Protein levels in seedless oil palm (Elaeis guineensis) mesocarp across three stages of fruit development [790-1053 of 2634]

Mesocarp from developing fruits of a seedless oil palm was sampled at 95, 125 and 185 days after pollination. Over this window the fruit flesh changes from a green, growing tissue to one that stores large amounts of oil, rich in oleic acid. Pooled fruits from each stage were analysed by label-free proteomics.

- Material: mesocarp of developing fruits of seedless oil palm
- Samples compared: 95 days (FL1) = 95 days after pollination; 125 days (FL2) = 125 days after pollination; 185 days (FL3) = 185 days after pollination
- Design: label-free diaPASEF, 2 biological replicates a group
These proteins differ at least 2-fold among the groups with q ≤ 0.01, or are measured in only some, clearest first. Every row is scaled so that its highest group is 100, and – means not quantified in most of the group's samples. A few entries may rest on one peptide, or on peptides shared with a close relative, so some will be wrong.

id	description	95 days (FL1)	125 days (FL2)	185 days (FL3)
ncbi_105046816	XP_010923844.1 ATP synthase gamma chain 1, chloroplastic	100	90	23
ncbi_105037190	XP_010911184.1 PAN domain-containing protein At5g03700	100	23	37
ncbi_105037604	XP_010911576.1 PITH domain-containing protein 1 isoform X1	100	60	29
ncbi_105048643	XP_010926331.1 cytochrome c oxidase subunit 6b-1	100	55	22
ncbi_105059518	XP_010941144.1 uncharacterized protein LOC105059518 isoform X1	80	100	30
ncbi_105051171	XP_019708220.2 norbelladine 4'-O-methyltransferase	26	–	100
ncbi_105059363	XP_010940938.1 histone H1	100	20	–
ncbi_105049829	XP_010927893.1 calreticulin-3	100	78	24
ncbi_105057778	XP_010938774.1 basic 7S globulin	34	24	100
ncbi_105043243	XP_010919015.1 1-acyl-sn-glycerol-3-phosphate acyltransferase 1, chloroplastic	–	23	100
ncbi_105042650	XP_010918236.1 protein GRIP	28	65	100
ncbi_105047739	XP_010925097.1 protein MLN51 homolog isoform X1	100	72	21
ncbi_105049721	XP_010927760.1 protein NUCLEAR FUSION DEFECTIVE 4	–	21	100
ncbi_105042413	XP_010917912.1 sucrose-phosphatase 2 isoform X1	24	45	100
ncbi_105057251	XP_029124006.1 vacuolar protein-sorting-associated protein 37 homolog 2 isoform X1	17	36	100
ncbi_105043131	XP_010918851.1 ankyrin repeat domain-containing protein 13C	–	29	100
ncbi_105044172	XP_010920282.1 pre-mRNA-processing factor 39	24	89	100
ncbi_105053193	XP_010932577.1 uncharacterized protein LOC105053193	40	28	100
ncbi_105056685	XP_010937281.1 phosphoinositide phosphatase SAC2	100	32	26
ncbi_105046130	XP_010922949.1 60S ribosomal protein L30	100	40	26
ncbi_105056081	XP_010936457.1 protein SPIRAL1-like 3	100	41	27
ncbi_105058728	XP_010940050.1 1-deoxy-D-xylulose 5-phosphate reductoisomerase, chloroplastic	–	26	100
ncbi_105046984	XP_010924048.1 protein THYLAKOID FORMATION1, chloroplastic	100	96	18
ncbi_105044486	XP_010920706.1 psbP-like protein 1, chloroplastic isoform X1	91	100	30
ncbi_105056623	XP_010937183.1 methyltransferase-like protein 7A	26	34	100
ncbi_105032435	XP_010905189.1 6-phosphogluconate dehydrogenase, decarboxylating 1, chloroplastic	21	35	100
ncbi_105042411	XP_010917906.1 prolycopene isomerase 1, chloroplastic isoform X1	–	20	100
ncbi_105057969	XP_010939016.1 serine carboxypeptidase-like 18	100	85	30
ncbi_105034005	XP_010907327.1 ARF guanine-nucleotide exchange factor GNOM	24	44	100
ncbi_105040213	XP_010914942.1 3-ketoacyl-CoA synthase 11	–	20	100
ncbi_105038790	XP_010912995.1 SWI/SNF complex subunit SWI3A isoform X1	100	70	26
ncbi_105057980	XP_010939037.1 geranylgeranyl pyrophosphate synthase, chloroplastic/chromoplastic	23	53	100
ncbi_105055051	XP_010935053.1 triosephosphate isomerase, chloroplastic	100	61	27
ncbi_105052841	XP_010932095.1 AT-hook motif nuclear-localized protein 10	100	51	27
ncbi_105047682	XP_010925022.1 heterogeneous nuclear ribonucleoprotein Q isoform X1	100	57	27
ncbi_105049935	XP_010928044.1 ATP-dependent 6-phosphofructokinase 2	27	51	100
ncbi_105051382	XP_010930104.1 protein DETOXIFICATION 40 isoform X1	–	100	27
ncbi_105060337	XP_010942303.1 basic transcription factor 3	100	76	28
ncbi_105052375	XP_010931462.1 NADH--cytochrome b5 reductase 1	39	23	100
ncbi_105049389	XP_010927314.1 AT-hook motif nuclear-localized protein 10	100	36	25
ncbi_105047626	XP_010924940.1 60S ribosomal protein L28-2	100	30	31
ncbi_105050839	XP_010929321.1 coatomer subunit beta-1	29	48	100
ncbi_105038223	XP_019703901.1 uncharacterized protein LOC105038223	100	63	20
ncbi_105051523	XP_010930313.1 cleavage and polyadenylation specificity factor subunit 3-I	27	51	100
ncbi_105032596	XP_010905378.1 mitochondrial import inner membrane translocase subunit TIM10	100	69	31
ncbi_105038653	XP_010912826.1 flavin mononucleotide hydrolase 1, chloroplatic	100	29	–
ncbi_105041175	XP_010916334.1 ABC transporter G family member 7	27	24	100
ncbi_105055964	XP_029123660.1 LOW QUALITY PROTEIN: scopoletin glucosyltransferase-like	53	100	22
ncbi_105042571	XP_010918156.1 serine/arginine-rich splicing factor SR45a isoform X1	53	100	27
ncbi_105059458	XP_010941056.1 peroxisomal acyl-coenzyme A oxidase 1	31	42	100
ncbi_105043471	XP_010919331.1 uncharacterized protein LOC105043471	29	48	100
ncbi_105040895	XP_010915944.1 probable pectinesterase/pectinesterase inhibitor 34	32	20	100
ncbi_105033233	XP_010906242.1 WD40 repeat-containing protein HOS15	100	48	25
ncbi_105035569	XP_010909468.1 transportin-1 isoform X1	28	50	100
ncbi_105048661	XP_029121465.1 LOW QUALITY PROTEIN: protein EMBRYO DEFECTIVE 514	100	84	30
ncbi_105053882	XP_010933513.1 pyruvate kinase isozyme G, chloroplastic	27	39	100
ncbi_105032217	XP_010904898.1 receptor-like protein kinase HSL1	100	26	–
ncbi_105033668	XP_019702288.1 monosaccharide-sensing protein 2 isoform X1	27	58	100
ncbi_105043224	XP_010918997.1 PGR5-like protein 1A, chloroplastic	88	100	23
ncbi_105060153	XP_010942060.1 putrescine hydroxycinnamoyltransferase 1	100	33	32
ncbi_105038079	XP_010912100.1 uncharacterized protein LOC105038079	17	48	100
ncbi_105031976	XP_010904589.1 probable inorganic phosphate transporter 1-4	24	16	100
ncbi_105042176	XP_010917594.1 glutathione reductase, chloroplastic isoform X1	33	31	100
ncbi_105043065	XP_010918781.1 uncharacterized protein LOC105043065	61	25	100
ncbi_105038640	XP_010912810.1 extracellular ribonuclease LE	100	43	19
ncbi_105052077	XP_010931082.1 nuclear speckle splicing regulatory protein 1	100	54	19
ncbi_105052222	XP_010931262.1 mitochondrial import inner membrane translocase subunit Tim9	100	48	26
ncbi_105056179	XP_029123702.1 phosphatidylinositol transfer protein CSR1 isoform X1	29	24	100
ncbi_105052345	XP_010931423.1 ethanolamine-phosphate cytidylyltransferase	29	31	100
ncbi_105037303	XP_010911288.1 uncharacterized protein LOC105037303	49	20	100
ncbi_105050995	XP_010929537.1 probable protein phosphatase 2C 39	26	81	100
ncbi_105060306	XP_010942271.1 fasciclin-like arabinogalactan protein 2	56	29	100
ncbi_105036636	XP_010910689.1 L-type lectin-domain containing receptor kinase S.4	19	100	61
ncbi_105048159	XP_010925674.1 mannosyl-oligosaccharide 1,2-alpha-mannosidase MNS3 isoform X1	30	61	100
ncbi_105058100	XP_010939194.1 protein SPIRAL1-like 3	42	100	29
ncbi_105034974	XP_019702720.1 rhodanese-like/PpiC domain-containing protein 12, chloroplastic isoform X1	29	42	100
ncbi_105045942	XP_010922691.1 peroxidase 4	30	25	100
ncbi_105058881	XP_010940243.1 outer envelope pore protein 21B, chloroplastic isoform X1	33	32	100
ncbi_105048133	XP_019707365.1 uncharacterized protein LOC105048133 isoform X1	–	19	100
ncbi_105039485	XP_010913950.1 ADP,ATP carrier protein 1, mitochondrial	50	32	100
ncbi_105044061	XP_010920151.1 thiosulfate sulfurtransferase 18 isoform X1	84	100	19
ncbi_105032196	XP_010904876.1 persulfide dioxygenase ETHE1 homolog, mitochondrial isoform X1	29	67	100
ncbi_105060075	XP_019711280.1 pathogenesis-related protein PRB1-3	100	74	32
ncbi_105045308	XP_029120470.1 ATP-dependent Clp protease ATP-binding subunit ClpA homolog CD4B, chloroplastic isoform X1	30	100	73
ncbi_105054765	XP_010934656.1 putative peroxisomal acyl-coenzyme A oxidase 1.2	32	67	100
ncbi_105049778	XP_010927827.1 LOW QUALITY PROTEIN: adenylate kinase, chloroplastic	26	58	100
ncbi_105053817	XP_010933423.1 protein RDM16 isoform X1	100	41	26
ncbi_105059146	XP_010940704.1 heterogeneous nuclear ribonucleoprotein Q isoform X1	100	74	30
ncbi_105050155	XP_019708079.1 oryzain alpha chain isoform X1	100	58	18
ncbi_105056910	XP_010937578.1 protein TOC75-3, chloroplastic	28	51	100
ncbi_105056988	XP_029123918.1 coatomer subunit zeta-2 isoform X1	91	30	100
ncbi_105056821	XP_010937450.1 copper-transporting ATPase PAA1, chloroplastic	30	26	100
ncbi_105053546	XP_010933057.1 uncharacterized protein LOC105053546 isoform X1	–	22	100
ncbi_105057792	XP_010938792.1 elongation factor Tu, mitochondrial	18	48	100
ncbi_105056050	XP_010936415.1 uncharacterized protein LOC105056050	100	25	–
ncbi_105039069	XP_010913355.1 protein PHOX1	23	49	100
ncbi_105054002	XP_010933671.1 asparagine--tRNA ligase, chloroplastic/mitochondrial	30	67	100
ncbi_105048988	XP_010926819.1 50S ribosomal protein L27, chloroplastic	100	42	24
ncbi_105058227	XP_010939396.1 mitochondrial phosphate carrier protein 3, mitochondrial	33	28	100
ncbi_105050874	XP_010929387.1 60S acidic ribosomal protein P3	100	75	31
ncbi_105042861	XP_010918507.1 thylakoid lumenal 17.4 kDa protein, chloroplastic	100	72	31
ncbi_105041306	XP_010916516.1 outer envelope protein 64, chloroplastic isoform X1	22	28	100
ncbi_105048155	XP_010925670.1 uncharacterized protein LOC105048155	100	–	29
ncbi_105044643	XP_010920911.1 protein disulfide isomerase-like 5-1	100	79	30
ncbi_105049378	XP_010927301.1 RNA-binding protein 38	63	100	28
ncbi_105050974	XP_010929510.1 probable 3-beta-hydroxysteroid-Delta(8),Delta(7)-isomerase	23	79	100
ncbi_105040658	XP_010915596.1 GDSL esterase/lipase At5g45920	19	100	91
ncbi_105052896	XP_010932178.1 40S ribosomal protein S15	100	57	27
ncbi_105033013	XP_010905937.1 uncharacterized protein LOC105033013	19	40	100
ncbi_105038220	XP_010912250.1 60S acidic ribosomal protein P2B	100	61	30
ncbi_105034149	XP_010907498.1 caffeoylshikimate esterase isoform X1	–	18	100
ncbi_105046286	XP_010923141.1 uncharacterized protein LOC105046286	29	81	100
ncbi_105035054	XP_010908786.1 LOW QUALITY PROTEIN: carbamoyl-phosphate synthase large chain, chloroplastic	32	77	100
ncbi_105037879	XP_010911803.1 zinc protease PQQL-like isoform X1	26	43	100
ncbi_105051953	XP_010930908.1 nicotinate phosphoribosyltransferase 1 isoform X1	19	41	100
ncbi_105041666	XP_010916984.1 pentatricopeptide repeat-containing protein At1g15510, chloroplastic isoform X1	18	48	100
ncbi_105047333	XP_010924524.1 uncharacterized protein LOC105047333 isoform X2	100	77	33
ncbi_105038450	XP_019703286.1 cytochrome b-c1 complex subunit 6	100	57	22
ncbi_105044125	XP_010920221.1 LOW QUALITY PROTEIN: primary amine oxidase	29	72	100
ncbi_105046325	XP_010923186.1 7-deoxyloganetic acid glucosyltransferase	42	100	24
ncbi_105052673	XP_010931875.1 multiple organellar RNA editing factor 9, chloroplastic isoform X1	94	100	26
ncbi_105052517	XP_010931650.1 translationally-controlled tumor protein homolog	100	53	31
ncbi_105032696	XP_010905511.1 heavy metal-associated isoprenylated plant protein 7	100	20	–
ncbi_105044575	XP_010920813.1 LOW QUALITY PROTEIN: mitochondrial succinate-fumarate transporter 1-like	100	32	61
ncbi_105040501	XP_010915352.1 ATP-dependent 6-phosphofructokinase 3	30	100	89
ncbi_105032340	XP_010905071.1 splicing factor U2af large subunit B isoform X1	100	85	29
ncbi_105049313	XP_010927227.1 DNA-binding protein BIN4 isoform X1	100	97	24
ncbi_105045224	XP_010921726.1 acyl carrier protein 1, chloroplastic isoform X1	29	63	100
ncbi_105036564	XP_010910623.1 lysosomal Pro-X carboxypeptidase	100	65	25
ncbi_105060753	XP_010942888.1 splicing factor YJU2	100	30	18
ncbi_105045674	XP_010922339.1 fasciclin-like arabinogalactan protein 4	100	38	17
ncbi_105035179	XP_010908963.1 cytokinin riboside 5'-monophosphate phosphoribohydrolase LOG8	23	45	100
ncbi_105034485	XP_010907974.2 LOW QUALITY PROTEIN: CSC1-like protein ERD4	100	31	29
ncbi_105038562	XP_010912705.1 uncharacterized protein LOC105038562	–	31	100
ncbi_105052801	XP_010932029.2 LOW QUALITY PROTEIN: DEAD-box ATP-dependent RNA helicase 3B, chloroplastic	30	100	50
ncbi_105060812	XP_010942946.1 subtilisin-like protease SBT1.2	100	28	75
ncbi_105060451	XP_029116378.1 RNA-binding protein Y14A isoform X1	100	36	26
ncbi_105051959	XP_010930922.1 PTI1-like tyrosine-protein kinase 3	–	22	100
ncbi_105054145	XP_010933889.1 peroxisomal membrane protein 11-5	30	40	100
ncbi_105042310	XP_010917764.1 FCS-Like Zinc finger 8	100	81	21
ncbi_105041118	XP_010916236.1 translocase of chloroplast 34, chloroplastic	31	44	100
ncbi_105039217	XP_010913629.1 protein PGR	–	22	100
ncbi_105053864	XP_010933482.1 abscisic acid receptor PYR1	100	60	29
ncbi_105036492	XP_010910557.1 alcohol dehydrogenase 1	31	32	100
ncbi_105061521	XP_010943899.1 nucleolin isoform X1	100	61	32
ncbi_105040588	XP_010915479.1 programmed cell death protein 7	–	31	100
ncbi_105044320	XP_010920475.1 LOW QUALITY PROTEIN: protein root UVB sensitive 2, chloroplastic	–	28	100
ncbi_105035611	XP_010909517.1 NAD(P)H dehydrogenase (quinone) FQR1 isoform X1	58	30	100
ncbi_105033532	XP_010906694.1 D-lactate dehydrogenase [cytochrome], mitochondrial isoform X1	26	32	100
ncbi_105043704	XP_010919666.1 LOW QUALITY PROTEIN: probable isoaspartyl peptidase/L-asparaginase 3	100	68	25
ncbi_105061092	XP_010943350.1 amino acid transporter AVT6A	–	26	100
ncbi_105059436	XP_010941031.1 uncharacterized protein LOC105059436	31	50	100
ncbi_105050966	XP_010929499.1 multiple organellar RNA editing factor 8, chloroplastic/mitochondrial	100	76	32
ncbi_105034754	XP_010908321.1 30S ribosomal protein S17, chloroplastic	100	47	27
ncbi_105050528	XP_010928894.1 aspartyl protease family protein At5g10770	23	100	44
ncbi_105058399	XP_010939624.1 elongation factor 1-alpha	30	86	100
ncbi_105053181	XP_010932552.1 glutamine synthetase nodule isozyme	33	55	100
ncbi_105033746	XP_010906954.1 uncharacterized protein LOC105033746 isoform X1	–	25	100
ncbi_105049604	XP_029122472.1 G-type lectin S-receptor-like serine/threonine-protein kinase LECRK3 isoform X1	100	74	21
ncbi_105051274	XP_010929918.1 cytochrome b5	100	72	25
ncbi_105048822	XP_010926581.1 protein BOBBER 1	100	54	33
ncbi_105038164	XP_010912178.1 lamin-like protein	100	20	–
ncbi_105057721	XP_010938743.1 lycopene epsilon cyclase, chloroplastic isoform X1	31	100	–
ncbi_105054838	XP_010934752.1 FT-interacting protein 3	23	29	100
ncbi_105034085	XP_010907410.1 clathrin heavy chain 1	30	57	100
ncbi_105048474	XP_010926082.1 fructose-bisphosphate aldolase 1, chloroplastic	33	74	100
ncbi_105051136	XP_010929739.1 ankyrin repeat and SAM domain-containing protein 6	100	58	27
ncbi_105047565	XP_010924844.1 double-stranded RNA-binding protein 1 isoform X1	100	73	32
ncbi_105037839	XP_010911760.1 stearoyl-[acyl-carrier-protein] 9-desaturase 1, chloroplastic	–	27	100
ncbi_105033101	XP_010906055.1 glucan endo-1,3-beta-glucosidase 11	100	48	26
ncbi_105035595	XP_010909497.1 mitochondrial carnitine/acylcarnitine carrier-like protein	26	53	100
ncbi_105035496	XP_010909370.1 protein DJ-1 homolog D	100	81	34
ncbi_105057913	XP_019710811.1 fasciclin-like arabinogalactan protein 17	63	31	100
ncbi_105059069	XP_010940533.1 superoxide dismutase	100	63	30
ncbi_105053424	XP_010932864.1 glutathione reductase, chloroplastic	31	41	100
ncbi_105055445	XP_010935932.1 protein MLN51 homolog isoform X1	100	51	28
ncbi_105055493	XP_010935634.1 protein ABCI7, chloroplastic	30	59	100
ncbi_105057585	XP_010938536.1 villin-2 isoform X1	33	46	100
ncbi_105041623	XP_010916890.1 uncharacterized protein LOC105041623	100	38	23
ncbi_105038681	XP_010912861.1 AUGMIN subunit 6 isoform X1	–	29	100
ncbi_105055644	XP_010935851.1 short-chain dehydrogenase TIC 32, chloroplastic isoform X1	31	39	100
ncbi_105042198	XP_010917619.1 perakine reductase	–	23	100
ncbi_105037110	XP_010911114.2 2-alkenal reductase (NADP(+)-dependent)-like, partial	100	26	36
ncbi_105052441	XP_010931545.1 cytochrome P450 98A2	40	33	100
ncbi_105037632	XP_010911575.3 SWI/SNF complex component SNF12 homolog, partial	100	29	31
ncbi_105043663	XP_010919597.1 uncharacterized protein LOC105043663 isoform X1	100	50	26
ncbi_105044407	XP_010920588.1 protein TRIGALACTOSYLDIACYLGLYCEROL 2, chloroplastic	40	29	100
ncbi_105038842	XP_010913056.1 ER lumen protein-retaining receptor	27	–	100
ncbi_105057029	XP_010937763.1 CDP-diacylglycerol--glycerol-3-phosphate 3-phosphatidyltransferase 2	21	20	100
ncbi_105036626	XP_010910681.1 transportin-1	26	42	100
ncbi_105033473	XP_010906603.1 laccase-17	100	41	26
ncbi_105059590	XP_010941239.1 uncharacterized protein LOC105059590	30	53	100
ncbi_105060362	XP_010942333.1 40S ribosomal protein S27-2	100	40	21
ncbi_105041644	XP_010916915.1 acetyl-CoA carboxylase 1	–	23	100
ncbi_105047890	XP_010925313.1 syntaxin-32	100	34	80
ncbi_105034240	XP_010907607.1 long chain base biosynthesis protein 2a	–	21	100
ncbi_105034676	XP_010908258.1 uncharacterized protein LOC105034676 isoform X1	100	54	31
ncbi_105035210	XP_010908972.1 importin-5 isoform X1	31	48	100
ncbi_105057679	XP_010938666.1 S-formylglutathione hydrolase	100	77	34
ncbi_105044732	XP_010921022.1 uncharacterized protein LOC105044732	28	91	100
ncbi_105057967	XP_010939012.1 serine carboxypeptidase-like 17 isoform X1	100	63	34
ncbi_105059470	XP_010941070.1 uncharacterized protein LOC105059470	100	24	–
ncbi_105037858	XP_010911776.2 ubiquitin-conjugating enzyme E2 variant 1C	49	100	24
ncbi_105040437	XP_010915257.1 NDR1/HIN1-like protein 13	35	26	100
ncbi_105054172	XP_010933920.1 CDGSH iron-sulfur domain-containing protein NEET	28	32	100
ncbi_105045747	XP_010922429.1 caffeoylshikimate esterase	100	31	22
ncbi_105060235	XP_010942149.1 aspartate aminotransferase, chloroplastic isoform X1	32	100	91
ncbi_105060712	XP_010942826.1 glucan endo-1,3-beta-glucosidase 7	100	60	33
ncbi_105047319	XP_010924499.1 protein ELC-like	27	78	100
ncbi_105034264	XP_010907643.1 carotene epsilon-monooxygenase, chloroplastic isoform X1	26	35	100
ncbi_105034417	XP_029118222.1 uncharacterized protein At5g08430 isoform X1	100	91	22
ncbi_105044317	XP_010920468.1 cryptochrome-1 isoform X1	100	24	–
ncbi_105059661	XP_010941344.2 LOW QUALITY PROTEIN: aspartyl protease family protein 1	43	30	100
ncbi_105054950	XP_010934913.1 tricetin 3',4',5'-O-trimethyltransferase	24	42	100
ncbi_105059480	XP_010941081.1 monodehydroascorbate reductase 5, chlorplastic isoform X1	34	47	100
ncbi_105059945	XP_010941780.1 sodium/hydrogen exchanger 2 isoform X1	80	29	100
ncbi_105034635	XP_010908156.1 organelle RRM domain-containing protein 2, mitochondrial	100	88	30
ncbi_105032191	XP_029116786.1 putative oligosaccharyltransferase complex subunit CG9662	100	30	27
ncbi_105056656	XP_010937239.1 GRF1-interacting factor 2	100	69	32
ncbi_105043516	XP_010919394.1 fructose-bisphosphate aldolase 1, chloroplastic	33	69	100
ncbi_105045063	XP_010921526.1 disease resistance RPP8-like protein 3	100	62	30
ncbi_105046896	XP_010923943.1 protein translation factor SUI1 homolog	90	34	100
ncbi_105047077	XP_010924172.1 sorbitol dehydrogenase isoform X1	37	100	32
ncbi_105040265	XP_010915023.1 acyl transferase 9	31	25	100
ncbi_105035125	XP_010908851.1 phosphatidylinositol 3,4,5-trisphosphate 3-phosphatase and protein-tyrosine-phosphatase PTEN2A	100	30	84
ncbi_105043685	XP_010919645.1 chaperone protein dnaJ A6	22	90	100
ncbi_105053521	XP_010933025.1 dual specificity protein kinase YAK1 homolog isoform X1	–	33	100
ncbi_105043132	XP_010918852.1 xyloglucan galactosyltransferase KATAMARI1 homolog	100	23	50
ncbi_105047025	XP_010924103.1 peroxidase 72	37	25	100
ncbi_105054867	XP_010934797.1 uncharacterized protein LOC105054867	100	21	26
ncbi_105046425	XP_029120791.1 uncharacterized protein LOC105046425 isoform X1	27	52	100
ncbi_105032521	XP_010905287.1 secretory carrier-associated membrane protein 2 isoform X1	100	27	40
ncbi_105052854	XP_010932119.1 trafficking protein particle complex subunit 11 isoform X1	27	52	100
ncbi_105061552	XP_010943942.1 LOW QUALITY PROTEIN: 4-coumarate--CoA ligase-like 4	32	100	33
ncbi_105054522	XP_010934353.2 chorismate synthase 2, chloroplastic	29	73	100
ncbi_114913984	XP_029119308.1 uncharacterized protein LOC114913984	100	60	31
ncbi_105035477	XP_010909347.1 thioredoxin-like protein HCF164, chloroplastic	100	92	32
ncbi_105051486	XP_010930271.1 tobamovirus multiplication protein 1	28	34	100
ncbi_105052978	XP_019708677.1 uncharacterized protein LOC105052978	–	22	100
ncbi_105048882	XP_010926660.1 HMG-Y-related protein A	100	58	28
ncbi_105045150	XP_010921620.1 multiple organellar RNA editing factor 3, mitochondrial	100	88	33
ncbi_105035573	XP_010909477.1 membrane steroid-binding protein 1	88	100	32
ncbi_105045417	XP_010921988.1 beta-galactosidase 8 isoform X1	46	100	33
ncbi_105046862	XP_010923905.1 probable nucleoredoxin 2	28	53	100
ncbi_105054070	XP_010933768.1 electron transfer flavoprotein-ubiquinone oxidoreductase, mitochondrial isoform X1	26	51	100
ncbi_105057030	XP_019710423.1 ecotropic viral integration site 5 protein homolog isoform X1	31	100	50
ncbi_105033301	XP_010906341.1 protein RER1B	25	24	100
ncbi_105056558	XP_010937080.1 HVA22-like protein a	67	28	100
ncbi_105045582	XP_010922230.1 uncharacterized protein LOC105045582 isoform X1	100	36	31
ncbi_105035987	XP_019703063.1 nucleolin 2	100	90	35
ncbi_105032940	XP_010905845.1 uncharacterized protein LOC105032940	100	35	29
ncbi_105057393	XP_010938294.1 argininosuccinate lyase, chloroplastic	28	33	100
ncbi_105056465	XP_010936975.1 PHD finger protein ALFIN-LIKE 3 isoform X1	56	100	22
ncbi_105039017	XP_010913296.1 nuclear transcription factor Y subunit B-4 isoform X1	100	64	31
ncbi_105060862	XP_010943015.1 tuliposide A-converting enzyme 2, chloroplastic	58	32	100
ncbi_105059098	XP_010940606.1 phenolic glucoside malonyltransferase 1	100	52	33
ncbi_105059102	XP_010940610.1 serine/threonine-protein phosphatase PP1	100	83	34
ncbi_105047475	XP_010924708.1 LOW QUALITY PROTEIN: gamma-glutamyl hydrolase 2	100	100	30
ncbi_105052649	XP_010931836.1 calcium homeostasis endoplasmic reticulum protein	100	87	34
ncbi_105041952	XP_010917328.1 peptidyl-tRNA hydrolase 2, mitochondrial	–	23	100
ncbi_105057475	XP_010938392.1 serine/arginine-rich-splicing factor SR34	–	100	33
ncbi_105039136	XP_010913455.1 uncharacterized protein LOC105039136	100	32	70
ncbi_105042494	XP_010918036.1 uncharacterized protein LOC105042494	41	35	100
ncbi_105044786	XP_010921098.1 cationic peroxidase 1	29	25	100